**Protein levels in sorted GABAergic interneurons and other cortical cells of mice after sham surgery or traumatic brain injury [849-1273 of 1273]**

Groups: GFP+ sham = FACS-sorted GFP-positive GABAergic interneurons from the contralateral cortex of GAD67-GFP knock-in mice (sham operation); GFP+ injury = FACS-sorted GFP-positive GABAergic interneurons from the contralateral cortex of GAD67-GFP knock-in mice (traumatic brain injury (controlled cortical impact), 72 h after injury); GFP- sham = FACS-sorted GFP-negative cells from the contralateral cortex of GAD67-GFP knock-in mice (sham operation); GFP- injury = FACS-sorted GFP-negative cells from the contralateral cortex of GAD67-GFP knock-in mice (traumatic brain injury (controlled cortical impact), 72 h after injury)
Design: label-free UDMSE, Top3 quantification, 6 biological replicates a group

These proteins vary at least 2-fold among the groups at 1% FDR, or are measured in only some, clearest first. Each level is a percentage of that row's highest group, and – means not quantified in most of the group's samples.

| gene | GFP+ sham | GFP+ injury | GFP- sham | GFP- injury |
| --- | --- | --- | --- | --- |
| Nlrp5 | 100 | 76 | 25 | 26 |
| Cdc42bpb | 100 | 64 | 25 | 25 |
| Ezr | 38 | 59 | 100 | 91 |
| Ndrg3 | 100 | 78 | 44 | 49 |
| Pc | 54 | 49 | 100 | 94 |
| Slc9c1 | 100 | 75 | 28 | 22 |
| Nhp2 | 100 | 86 | 44 | 39 |
| Nr3c1 | 46 | 49 | 100 | 95 |
| Slc25a20 | 55 | 49 | 100 | 93 |
| Tshz1 | 100 | 44 | 25 | 22 |
| Epdr1 | 54 | 45 | 81 | 100 |
| Atp10d | 100 | 91 | 39 | 44 |
| Eml4 | 20 | 55 | 99 | 100 |
| Plcl2 | 42 | 49 | 100 | 86 |
| Suclg2 | 55 | 43 | 100 | 84 |
| Rp1 | 44 | 43 | 100 | 93 |
| Abcc6 | 37 | 93 | 100 | 74 |
| Gmpr2 | 86 | 39 | 100 | 100 |
| Ublcp1 | 39 | 43 | 93 | 100 |
| Fnbp1 | 100 | 66 | 55 | 50 |
| Ranbp3 | 100 | 74 | 44 | 50 |
| Ybx2 | 84 | 100 | 46 | 51 |
| Pdia3 | 50 | 61 | 93 | 100 |
| Chchd6 | 100 | 77 | 44 | 44 |
| Suclg1 | 44 | 45 | 83 | 100 |
| Hspa12b | 43 | 52 | 95 | 100 |
| Cct6b | – | 34 | 100 | – |
| Tdrd7 | 36 | 51 | 72 | 100 |
| Prps2 | 36 | 45 | 77 | 100 |
| H2bc21 | 100 | 44 | 63 | 32 |
| Myh6 | 41 | 39 | 81 | 100 |
| Rab8a | 49 | 52 | 90 | 100 |
| Depdc5 | 94 | 100 | 41 | 22 |
| Pik3ca | 71 | 100 | 30 | 32 |
| Sri | 52 | 49 | 91 | 100 |
| Sorcs2 | – | 40 | 97 | 100 |
| Cybc1 | 93 | 100 | 48 | 46 |
| Nipsnap1 | 87 | 100 | 59 | 43 |
| Actl6a | 95 | 100 | 56 | 48 |
| Lin7a | 100 | – | 57 | 47 |
| Agap3 | 94 | 100 | 42 | 50 |
| Pgam1 | 41 | 62 | 91 | 100 |
| Map3k21 | 43 | 42 | 100 | 87 |
| Rpl38 | 60 | 100 | 59 | 42 |
| Soat1 | 43 | 52 | 100 | 92 |
| Sfn | 100 | 70 | 49 | 37 |
| Ssr4 | 62 | 47 | 94 | 100 |
| Cyp4f14 | 33 | 56 | 90 | 100 |
| Casp3 | 72 | 100 | 40 | 41 |
| Sephs1 | 100 | 96 | 49 | 48 |
| Ppp1cb | 100 | 97 | 49 | 91 |
| Madd | 64 | 27 | 100 | 70 |
| Tfip11 | 100 | 91 | 65 | 50 |
| Gk | – | 45 | 100 | 84 |
| Arpc4 | 47 | 61 | 90 | 100 |
| Tamm41 | 48 | 26 | 75 | 100 |
| Jmy | 100 | 81 | 42 | 33 |
| Surf4 | 41 | 45 | 100 | 87 |
| Rps2 | 100 | 86 | 49 | 49 |
| Znf516 | 100 | 82 | 48 | 49 |
| Phactr1 | – | 37 | 75 | 100 |
| Tdrd6 | 90 | 100 | 35 | 35 |
| Arpc2 | 43 | 52 | 100 | 95 |
| Phf20l1 | 34 | 48 | 41 | 100 |
| Ttc14 | – | 31 | 77 | 100 |
| Snx29 | 100 | – | 37 | 42 |
| Tmed5 | 100 | 64 | 46 | 48 |
| Pdgfra | 100 | 88 | 85 | 35 |
| Cyb5a | 49 | 49 | 100 | 100 |
| Clta | 48 | 33 | 77 | 100 |
| Klhl20 | 82 | 100 | – | 38 |
| Dbi | 31 | 61 | 100 | 93 |
| Kank3 | 45 | – | 100 | 95 |
| Cstb | 40 | 57 | 100 | 82 |
| Plpp3 | 61 | 37 | 100 | 87 |
| Sucla2 | 50 | 52 | 100 | 82 |
| Washc2 | 50 | 54 | 94 | 100 |
| Ube2k | 100 | 86 | 31 | 53 |
| Ythdf1 | 100 | 92 | 40 | 66 |
| Chmp5 | 100 | 85 | 46 | 52 |
| Nedd4 | 78 | 100 | 45 | 45 |
| Mrps7 | 100 | 50 | 41 | 33 |
| Glb1 | – | 31 | 100 | 77 |
| Ssr1 | 53 | 34 | 86 | 100 |
| Tubgcp3 | 35 | 34 | 93 | 100 |
| Ncoa5 | 94 | 100 | 64 | 48 |
| Cep350 | 78 | 100 | 60 | 30 |
| Shc1 | 44 | 36 | 69 | 100 |
| Dkc1 | 98 | 100 | 47 | 40 |
| Comtd1 | 46 | 48 | 100 | 82 |
| Fhl3 | 100 | 66 | 31 | 33 |
| Bpnt1 | 100 | 97 | 32 | 33 |
| Ccdc39 | 62 | 48 | 91 | 100 |
| Gucy2f | 100 | 93 | 47 | 70 |
| Slc6a11 | 34 | 63 | 100 | 95 |
| Ppie | 100 | 96 | 43 | 44 |
| Lamc2 | 100 | 96 | 59 | 44 |
| Col12a1 | 35 | 39 | 87 | 100 |
| Gcsh | – | 39 | 100 | 79 |
| Wdr77 | 93 | 100 | 55 | 49 |
| Cycs | 52 | 46 | 90 | 100 |
| Mttp | 35 | 29 | 55 | 100 |
| Rap2a | 71 | 46 | 92 | 100 |
| Cpe | 49 | 51 | 98 | 100 |
| Ptgr2 | 60 | 46 | 100 | 91 |
| Slc1a4 | – | 29 | 100 | 80 |
| Rilpl1 | 100 | 88 | 43 | 45 |
| Sec14l2 | – | 48 | 100 | 83 |
| Ctps2 | 41 | 46 | 100 | 82 |
| Dnaja3 | 85 | 100 | 43 | 33 |
| Bmi1 | 100 | 62 | 40 | 41 |
| Ubqln1 | 36 | 34 | 72 | 100 |
| Hdgfl3 | 74 | 100 | 50 | 48 |
| Anapc4 | 46 | 38 | 100 | 73 |
| Itgav | 39 | 47 | 100 | 84 |
| Farp1 | 48 | 45 | 100 | 100 |
| Nup85 | 81 | 100 | 45 | 38 |
| Tcf12 | 100 | 90 | 49 | 48 |
| Anks1b | 34 | 39 | 63 | 100 |
| Eml1 | 100 | 68 | 30 | 29 |
| Fmnl3 | 100 | 66 | 39 | 30 |
| Cpne1 | 57 | 43 | 100 | 97 |
| Kif21b | 100 | 48 | 29 | 33 |
| Myt1l | 52 | 39 | 83 | 100 |
| Pkn2 | 54 | 48 | 97 | 100 |
| Ano2 | – | 33 | 100 | 79 |
| Nherf2 | 82 | 100 | 38 | 42 |
| Bola1 | 100 | 76 | 37 | 45 |
| Pgm2l1 | 83 | 100 | 52 | 45 |
| C2cd3 | 100 | 59 | 57 | 26 |
| Plb1 | 100 | 96 | 31 | 49 |
| Spryd4 | 100 | 80 | 48 | 39 |
| Pdcd6 | 42 | 60 | 81 | 100 |
| Ap3b2 | 36 | 54 | 62 | 100 |
| Hspa5 | 48 | 62 | 100 | 95 |
| Exoc3 | 49 | 100 | 25 | 60 |
| Ap2m1 | 47 | 77 | 84 | 100 |
| Znf638 | 34 | 54 | 71 | 100 |
| Npepps | 36 | 100 | 29 | 28 |
| Cgnl1 | 89 | 100 | 59 | 43 |
| Mroh2b | 44 | 48 | 100 | 67 |
| Ctr9 | 100 | 92 | – | 30 |
| Dnajc8 | 47 | 61 | 88 | 100 |
| Ddx19a | 91 | 100 | 48 | 49 |
| Speg | 100 | 73 | 35 | 28 |
| Map3k5 | 55 | 100 | 29 | 33 |
| Sec62 | 57 | 44 | 90 | 100 |
| Cbx5 | 76 | 100 | 55 | 49 |
| Actn1 | 100 | 81 | 37 | 35 |
| Nlrp4f | 100 | 100 | 49 | 58 |
| Cep112 | 63 | 100 | – | 29 |
| Aif1 | 32 | 40 | 96 | 100 |
| Abcb1b | 44 | 39 | 100 | 78 |
| Meis2 | 54 | 100 | 44 | 40 |
| Irag2 | 100 | 83 | 42 | 33 |
| Bahcc1 | 100 | 98 | 66 | 30 |
| Ufl1 | 47 | 44 | 100 | 91 |
| Sdk2 | 100 | 65 | 34 | 46 |
| Rere | 100 | 82 | 41 | 32 |
| Thoc2 | 100 | 47 | 37 | 34 |
| Ube4b | 78 | 100 | 44 | 42 |
| Crat | 45 | 49 | 100 | 100 |
| Luc7l | 100 | 90 | 44 | 61 |
| Kdm3b | 97 | 100 | 61 | 43 |
| Inf2 | 28 | 100 | 68 | 60 |
| Myh7b | 100 | 100 | 46 | 63 |
| Ccdc22 | 43 | 60 | 91 | 100 |
| Brca1 | 100 | 69 | 41 | 45 |
| Snap23 | 100 | 72 | 59 | 39 |
| Gsk3a | 100 | 56 | 46 | 51 |
| Tuba1c | – | 55 | 63 | 100 |
| Prune2 | 81 | 100 | 65 | 45 |
| Arl3 | 44 | 71 | 95 | 100 |
| Flna | 42 | 88 | 99 | 100 |
| Cacna1s | 75 | 100 | 43 | 42 |
| Snrpe | 100 | 65 | 48 | 43 |
| Ppil4 | 79 | 100 | 55 | 44 |
| Card11 | 87 | 100 | 43 | 43 |
| Kntc1 | 90 | 100 | 45 | 40 |
| Cnnm1 | 34 | 61 | 82 | 100 |
| Nlrx1 | 97 | 100 | 50 | 42 |
| Slc6a1 | 47 | 43 | 100 | 99 |
| Rufy3 | 98 | 100 | 36 | 51 |
| Crot | 46 | 50 | 100 | 87 |
| Ppwd1 | 100 | 82 | 28 | 32 |
| Ahsa1 | 100 | 76 | 45 | 55 |
| Lamp2 | 46 | 55 | 78 | 100 |
| Ercc6l | 100 | 62 | 52 | 35 |
| Myh14 | 56 | 47 | 100 | 81 |
| Galnt7 | 96 | 100 | 46 | 42 |
| Kif2a | 89 | 100 | – | 41 |
| Tmem131 | 41 | 41 | 94 | 100 |
| Isoc2a | 45 | 39 | 88 | 100 |
| Tagln | 34 | 34 | 100 | 95 |
| Cnp | 54 | 47 | 97 | 100 |
| Ppp1r3a | 34 | 55 | 100 | 93 |
| Nup98 | 100 | 70 | 46 | 51 |
| Vps33b | 69 | 100 | 55 | 48 |
| Prkar1b | – | 100 | 35 | 37 |
| Fyco1 | 100 | 95 | 51 | 40 |
| Shmt1 | 100 | 70 | 39 | – |
| Ttll7 | – | 38 | 86 | 100 |
| Arhgef16 | 100 | 78 | 59 | 46 |
| Aldh1a2 | 100 | 78 | 52 | 49 |
| Msra | 100 | 70 | 38 | 33 |
| Actn3 | 38 | 36 | 91 | 100 |
| Sccpdh | 56 | 48 | 100 | 87 |
| Ckap5 | 94 | 100 | 36 | 40 |
| Syap1 | 45 | 48 | 82 | 100 |
| Cfap54 | 58 | 44 | 100 | 99 |
| Lsm7 | 100 | 87 | 57 | 50 |
| Med23 | 99 | 100 | 52 | 46 |
| Dad1 | 43 | 41 | 72 | 100 |
| Lsm3 | 47 | 59 | 100 | 76 |
| Grk3 | 37 | 46 | 79 | 100 |
| Vps4b | 44 | 51 | 81 | 100 |
| Sugp2 | 50 | 36 | 100 | 54 |
| Tnik | 73 | 79 | 47 | 100 |
| Atr | 40 | 64 | 100 | 92 |
| Creb1 | 100 | 96 | – | 37 |
| Arhgap5 | 68 | 44 | 78 | 100 |
| Ccdc186 | 100 | 87 | 55 | 47 |
| Ndufs8 | 49 | 45 | 89 | 100 |
| Irag1 | 100 | 68 | 37 | 71 |
| Stxbp3 | 39 | 48 | 100 | 87 |
| Stat1 | 46 | 46 | 92 | 100 |
| Ppid | 84 | 100 | 78 | 38 |
| Myorg | 94 | 100 | 44 | 46 |
| Psat1 | 48 | 48 | 89 | 100 |
| Lars1 | 88 | 100 | 49 | 37 |
| Slc25a12 | 94 | 100 | 47 | 55 |
| Cpt1a | 52 | 49 | 100 | 85 |
| Galnt17 | 34 | 50 | 100 | 97 |
| Rap2c | 61 | 100 | 37 | 33 |
| Abracl | 72 | 100 | 39 | 51 |
| Spin1 | 97 | 93 | 32 | 100 |
| Creld1 | 100 | 69 | 42 | 54 |
| Zfp37 | 100 | 78 | 50 | 49 |
| Kif21a | 45 | 38 | 92 | 100 |
| Basp1 | 100 | 91 | 37 | 62 |
| Rab30 | – | 100 | 38 | 42 |
| Ttc27 | – | 37 | 100 | 60 |
| Lrp1b | – | 33 | 63 | 100 |
| Maoa | 93 | 35 | 100 | 94 |
| Dnajb1 | 87 | 100 | 49 | 70 |
| Shank1 | 100 | 70 | 34 | 50 |
| Cpne8 | 43 | 45 | 100 | 90 |
| Trpv3 | – | 49 | 100 | 73 |
| Cdk1 | 100 | 68 | 41 | 44 |
| N4bp1 | 53 | 47 | 100 | 99 |
| Kif2b | 100 | 80 | 62 | 34 |
| Eefsec | 47 | 57 | 79 | 100 |
| Ccdc66 | 100 | 85 | 54 | 49 |
| Cdc42 | 52 | 50 | 89 | 100 |
| Las1l | 100 | 99 | 48 | 73 |
| Pdcd6ip | 42 | 57 | 100 | 95 |
| Tbcc | 100 | 74 | 40 | 58 |
| Eif6 | 100 | 76 | 49 | 60 |
| Ado | 43 | 43 | 97 | 100 |
| Ppp6r2 | 85 | 100 | 58 | 41 |
| Thbs1 | 100 | 79 | 53 | 49 |
| Grpel1 | 100 | 92 | 46 | 40 |
| Pex5 | 98 | 100 | 57 | 42 |
| Rab15 | 85 | 100 | 42 | 58 |
| Sfxn1 | 48 | 55 | 99 | 100 |
| Gaa | 44 | 65 | 90 | 100 |
| Hspa9 | 35 | 33 | 63 | 100 |
| Rnf213 | 42 | 43 | 100 | 99 |
| Trafd1 | 83 | 100 | 57 | 50 |
| Stxbp2 | 59 | 100 | 46 | 49 |
| Opa1 | 89 | 100 | 45 | 34 |
| Atp2a1 | 100 | 40 | 50 | 43 |
| Bag1 | 100 | 76 | 47 | 40 |
| Ilkap | 100 | 91 | 50 | 43 |
| Nudt21 | 86 | 100 | 81 | 44 |
| Dcakd | 86 | 100 | 51 | 44 |
| Znfx1 | 69 | 100 | 48 | 48 |
| Fgfr4 | – | – | 37 | 100 |
| Lrrc9 | 47 | 54 | 100 | 97 |
| Ppt1 | 52 | 46 | 90 | 100 |
| Ogdh | 64 | 48 | 94 | 100 |
| Os9 | 86 | 100 | 49 | 47 |
| Oplah | 81 | 100 | 51 | 34 |
| Gfap | 43 | 48 | 91 | 100 |
| Sos1 | 96 | 100 | 36 | 36 |
| Nin | 51 | 48 | 100 | 93 |
| Srsf6 | 100 | 95 | 46 | 41 |
| Sgo1 | 72 | 100 | 51 | 40 |
| Ubap2 | 100 | 71 | 48 | 50 |
| Wars1 | 48 | 99 | 91 | 100 |
| Nefh | 47 | 100 | 73 | 57 |
| Cope | 100 | 74 | 44 | 43 |
| Acta1 | 39 | 100 | 78 | 78 |
| Ptbp2 | 100 | 69 | 53 | 47 |
| Dmxl1 | 41 | 65 | 100 | 93 |
| Setd5 | 100 | 86 | 42 | 38 |
| Nenf | 100 | 46 | – | – |
| Gipc1 | 100 | 80 | 48 | 59 |
| Prkar1a | 61 | 41 | 73 | 100 |
| Smarca2 | 44 | 38 | 100 | 91 |
| Rasgrp1 | – | 43 | 80 | 100 |
| Tom1 | 51 | 46 | 80 | 100 |
| Ralgapb | 100 | 70 | 48 | 37 |
| Pgrmc1 | 100 | 69 | 41 | 55 |
| Gstz1 | 66 | 47 | 77 | 100 |
| Ltn1 | 51 | 39 | 70 | 100 |
| Map2k1 | 43 | 55 | 100 | 80 |
| Adap2 | 46 | 51 | 100 | 78 |
| Sbf1 | – | 47 | 100 | 92 |
| Ndufb8 | 48 | 54 | 97 | 100 |
| Tomm20 | 100 | 73 | 50 | 42 |
| Hsd17b8 | 50 | 43 | 78 | 100 |
| Agpat5 | – | 43 | 81 | 100 |
| Tmem278 | 44 | 44 | 100 | 79 |
| Dctn1 | 100 | 73 | 49 | 54 |
| Fabp7 | 50 | 60 | 84 | 100 |
| Sv2a | 100 | 100 | 49 | 65 |
| Bzw2 | 72 | 100 | 74 | 37 |
| Ccdc167 | 100 | 55 | 40 | 42 |
| Ywhab | 49 | 77 | 100 | 100 |
| Uba2 | 47 | 70 | 99 | 100 |
| Scn8a | – | 38 | 86 | 100 |
| Trnt1 | 45 | 62 | 88 | 100 |
| Emc10 | 100 | 100 | 46 | 70 |
| Rbm12b2 | 100 | 75 | 47 | – |
| Unc13b | 48 | 47 | 49 | 100 |
| Map4k4 | 100 | 79 | 54 | 45 |
| Trpm7 | 98 | 100 | 80 | 46 |
| Nlrp6 | 100 | 99 | 67 | 49 |
| Myo9a | 49 | 70 | 95 | 100 |
| Arhgap21 | 44 | 60 | 100 | 79 |
| Rp1l1 | 46 | 51 | 95 | 100 |
| Rbm7 | 100 | 75 | 40 | 39 |
| Ccdc158 | 52 | 46 | 100 | 73 |
| Igsf10 | 50 | 66 | 100 | 78 |
| Gtf3c1 | 53 | 48 | 100 | 91 |
| Abcd3 | 100 | 62 | 51 | 48 |
| Dock5 | 53 | 45 | 100 | 62 |
| Synrg | 45 | 71 | 45 | 100 |
| Kank4 | – | 100 | 71 | 42 |
| Mtx2 | 43 | 53 | 93 | 100 |
| Praf2 | 100 | 88 | 45 | 48 |
| Lama5 | 85 | 79 | 100 | 40 |
| Bpnt2 | 100 | 68 | 57 | 50 |
| Kalrn | 84 | 100 | 55 | 47 |
| Dclk3 | 100 | 85 | 58 | 46 |
| Rap1gap | 91 | 100 | 58 | 48 |
| Tom1l2 | 95 | 100 | 49 | 58 |
| Dpp7 | 45 | 67 | 96 | 100 |
| Ccar2 | 100 | 67 | 50 | 50 |
| Diaph3 | 50 | 47 | 100 | 76 |
| Asxl3 | 66 | 44 | 100 | 88 |
| Ccdc88a | 100 | 50 | 44 | 60 |
| Slc25a31 | 80 | 78 | 50 | 100 |
| Adar | 48 | 52 | 100 | 90 |
| Diaph2 | 86 | 100 | 47 | 49 |
| Med13l | 79 | 100 | 50 | 43 |
| Plekha1 | 45 | 61 | 80 | 100 |
| Nol8 | 100 | 59 | 48 | 62 |
| Nuf2 | 85 | 100 | 55 | 46 |
| Ptprb | – | 100 | 74 | 48 |
| Txndc9 | 100 | 91 | 50 | 47 |
| Ttc28 | 46 | 76 | 63 | 100 |
| Hck | 50 | 60 | 100 | 80 |
| Atf7ip | 93 | 100 | 59 | 49 |
| Bcl11a | 88 | 100 | 48 | – |
| Tnpo1 | 49 | 72 | 93 | 100 |
| Caskin2 | 45 | 65 | 84 | 100 |
| Acss2 | 56 | 49 | 100 | 80 |
| Psmd13 | 47 | 66 | 82 | 100 |
| Dnajb7 | 100 | 92 | 50 | 54 |
| Exoc1 | 47 | 46 | 85 | 100 |
| Cnot7 | 100 | 98 | 47 | 50 |
| Nalcn | 75 | 48 | 100 | 99 |
| Ndufa10 | 98 | 100 | 56 | 48 |
| Hmgn5 | 93 | 100 | 57 | 49 |
| Ephb3 | 59 | 49 | 58 | 100 |
| Aldh1l1 | 64 | 48 | 100 | 57 |
| Paox | 60 | 100 | 47 | 50 |
| Sumo2 | 100 | 65 | 50 | 48 |
| Palb2 | 100 | 45 | – | – |
| Septin5 | 69 | 100 | 49 | 65 |
| Wfs1 | 100 | 59 | 50 | 49 |
| Helz2 | 100 | 56 | 49 | 58 |
| Bicd2 | 100 | 88 | 47 | 47 |
| Pqbp1 | 49 | 68 | 85 | 100 |
| Arf1 | – | – | 100 | 63 |
| Necap1 | 100 | 50 | – | – |
| Ncf1 | – | – | 83 | 100 |
| Kirrel1 | – | – | 100 | 75 |
| Cacna1d | – | 100 | 54 | 53 |
| Abcb1a | – | – | 86 | 100 |
| Ifi204 | – | – | 77 | 100 |
| Hcls1 | – | – | 73 | 100 |
| Ehd4 | – | – | 74 | 100 |
| Bin2 | – | – | 74 | 100 |
| Lsp1 | – | – | 78 | 100 |
| Sp8 | 100 | 90 | – | – |
| Lgals9 | – | – | 77 | 100 |
| Ptpn6 | – | – | 90 | 100 |
| Nudt10 | 74 | 100 | – | – |
| Prr12 | – | – | 100 | 71 |
| Cd180 | – | – | 81 | 100 |
| Epha7 | – | – | 100 | 75 |
| Pick1 | – | – | 100 | 73 |
| Ppp2r2c | 78 | 100 | – | – |
| Ptgs1 | – | – | 81 | 100 |
| Jade1 | 81 | 100 | – | – |
| Itga1 | – | – | 100 | 83 |
| P2ry12 | – | – | 80 | 100 |
| Pon3 | – | – | 81 | 100 |
| Cryba4 | – | – | 81 | 100 |
| Capg | – | – | 78 | 100 |
| Abi3 | – | – | 79 | 100 |
| Pld4 | – | – | 87 | 100 |
| Sparc | – | – | 88 | 100 |
| C1qb | – | – | 87 | 100 |
| Plek | – | – | 84 | 100 |
| Hmgcs2 | – | – | 100 | 86 |
| Nckap1l | – | – | 84 | 100 |
| Esam | – | – | 100 | 92 |
| Phyhd1 | – | – | 100 | 96 |
| Ugt1a7 | – | – | 96 | 100 |
| Hist1h2bp | – | – | – | 100 |
| Eif3j1 | – | – | 100 | – |